Plexin-B2 knockdown and suspension clustering in human MDA-MB-231 breast cancer cells

MDA-MB-231 triple-negative breast cancer cells were transfected with control siRNA or siRNA against PLXNB2. Control cells were either scraped from the dish while still attached or detached and left to aggregate on non-adhesive poly-HEMA plates for 4 h; knockdown cells were clustered the same way. Plexin-B2 is a single-pass transmembrane semaphorin receptor that is proposed to hold tumour cells together in circulating clusters by binding SEMA4C on neighbouring cells.

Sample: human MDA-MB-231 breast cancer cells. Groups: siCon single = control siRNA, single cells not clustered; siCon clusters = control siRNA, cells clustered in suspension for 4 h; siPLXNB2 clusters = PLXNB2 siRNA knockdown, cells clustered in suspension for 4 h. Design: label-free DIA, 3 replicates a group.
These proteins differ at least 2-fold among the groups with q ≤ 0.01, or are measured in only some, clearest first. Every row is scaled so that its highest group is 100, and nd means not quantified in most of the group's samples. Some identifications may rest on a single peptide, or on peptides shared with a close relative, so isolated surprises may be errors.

gene	description	siCon single	siCon clusters	siPLXNB2 clusters
PLXNB2	Plexin-B2	94	100	20
GAS6	Growth arrest-specific protein 6	31	11	100
UGCG	Ceramide glucosyltransferase	28	37	100
APOE	Apolipoprotein E	18	83	100
HMGA2	High mobility group protein HMGI-C	29	29	100
TGFBR2	TGF-beta receptor type-2	33	41	100
THBS1	Thrombospondin-1	33	64	100
MMP14	Matrix metalloproteinase-14	34	38	100
SLC2A3	Solute carrier family 2, facilitated glucose transporter member 3	35	40	100
LAPTM5	Lysosomal-associated transmembrane protein 5	34	35	100
TMEM59	Transmembrane protein 59	37	44	100
TIMP3	Metalloproteinase inhibitor 3	36	42	100
FANCI	Fanconi anemia group I protein	100	89	23
NEU1	Sialidase-1	100	83	36
TXNIP	Thioredoxin-interacting protein	100	78	38
OASL	2'-5'-oligoadenylate synthase-like protein	100	100	41
SERPINE1	Plasminogen activator inhibitor 1	43	50	100
SNX17	Sorting nexin-17	40	54	100
PCDHGB2	Protocadherin gamma-B2	30	37	100
KCT2	Keratinocyte-associated transmembrane protein 2	42	36	100
CYP1B1	Cytochrome P450 1B1	36	57	100
RPL36AL	Ribosomal protein eL42-like	22	100	21
ITM2C	Integral membrane protein 2C	42	42	100
ITM2B	Integral membrane protein 2B	41	47	100
NDFIP1	NEDD4 family-interacting protein 1	47	40	100
EIF4A2	Eukaryotic initiation factor 4A-II	100	93	43
NCOA4	Nuclear receptor coactivator 4	38	50	100
AGR2	Anterior gradient protein 2 homolog	78	100	46
NOTCH2	Neurogenic locus notch homolog protein 2	48	37	100
U2AF2	Splicing factor U2AF 65 kDa subunit	100	99	45
TMEM248	Transmembrane protein 248	30	31	100
ADAMTS15	A disintegrin and metalloproteinase with thrombospondin motifs 15	25	30	100
C9JQL5	Putative dispanin subfamily A member 2d	43	26	100
LRP10	Low-density lipoprotein receptor-related protein 10	45	43	100
TSPAN14	Tetraspanin-14	46	54	100
SPINT2	Kunitz-type protease inhibitor 2	42	50	100
PPP4R3B	Serine/threonine-protein phosphatase 4 regulatory subunit 3B	92	100	33
RNF149	E3 ubiquitin-protein ligase RNF149	45	50	100
SMURF2	E3 ubiquitin-protein ligase SMURF2	44	44	100
C1GALT1C1	C1GALT1-specific chaperone 1	91	28	100
KCNN4	Intermediate conductance calcium-activated potassium channel protein 4	47	43	100
NDFIP2	NEDD4 family-interacting protein 2	45	31	100
TMEM63A	Mechanosensitive cation channel TMEM63A	100	93	43
TMEM184B	Transmembrane protein 184B	50	39	100
TGFBI	Transforming growth factor-beta-induced protein ig-h3	36	53	100
KEAP1	Kelch-like ECH-associated protein 1	49	49	100
CTSC	Dipeptidyl peptidase 1	100	96	38
NOTCH1	Neurogenic locus notch homolog protein 1	57	41	100
SCPEP1	Retinoid-inducible serine carboxypeptidase	100	90	32
FAT1	Protocadherin Fat 1	49	56	100
PMEPA1	Protein TMEPAI	33	37	100
TNFRSF21	Tumor necrosis factor receptor superfamily member 21	45	47	100
SLC6A6	Sodium- and chloride-dependent taurine transporter	42	51	100
MAP1LC3B2	Microtubule-associated protein 1 light chain 3 beta 2	48	56	100
F2RL1	Proteinase-activated receptor 2	41	59	100
IRF2BPL	Probable E3 ubiquitin-protein ligase IRF2BPL	95	100	42
ADGRG1	Adhesion G-protein coupled receptor G1	36	47	100
EFNB2	Ephrin-B2	33	67	100
LRP5	Low-density lipoprotein receptor-related protein 5	40	37	100
VN1R5	Vomeronasal type-1 receptor 5	38	100	69
PLOD2	Procollagen-lysine,2-oxoglutarate 5-dioxygenase 2	92	100	50
TAX1BP1	Tax1-binding protein 1	42	48	100
LAPTM4A	Lysosomal-associated transmembrane protein 4A	39	45	100
LTBR	Tumor necrosis factor receptor superfamily member 3	40	46	100
CHTF18	Chromosome transmission fidelity protein 18 homolog	93	100	36
NBR1	Next to BRCA1 gene 1 protein	45	44	100
L1CAM	Neural cell adhesion molecule L1	58	50	100
RHOB	Rho-related GTP-binding protein RhoB	47	82	100
TOP1MT	DNA topoisomerase I, mitochondrial	39	100	72
IFNGR1	Interferon gamma receptor 1	48	50	100
MFSD8	Major facilitator superfamily domain-containing protein 8	57	44	100
NPC2	NPC intracellular cholesterol transporter 2	100	93	41
STON2	Stonin-2	43	100	80
CLDN12	Claudin-12	47	62	100
SLC15A3	Solute carrier family 15 member 3	52	46	100
PPP1R12C	Protein phosphatase 1 regulatory subunit 12C	41	100	63
GABARAP	Gamma-aminobutyric acid receptor-associated protein	49	64	100
AREG	Amphiregulin	nd	46	100
LHFPL2	LHFPL tetraspan subfamily member 2 protein	46	57	100
MRS2	Magnesium transporter MRS2 homolog, mitochondrial	58	49	100
GINM1	Glycoprotein integral membrane protein 1	59	49	100
HGH1	Protein HGH1 homolog	100	82	48
CCN1	CCN family member 1	55	49	100

Plexin-B2 is much lower in the knockdown clusters, which confirms the knockdown. Those clusters carry higher levels of several secreted and membrane proteins tied to TGF-beta signalling and matrix remodelling, including TGFBR2, THBS1, SERPINE1, MMP14, TIMP3 and GAS6. The unclustered group is adherent cells taken straight from the dish rather than cells kept single in suspension, so differences between it and the clusters also reflect detachment.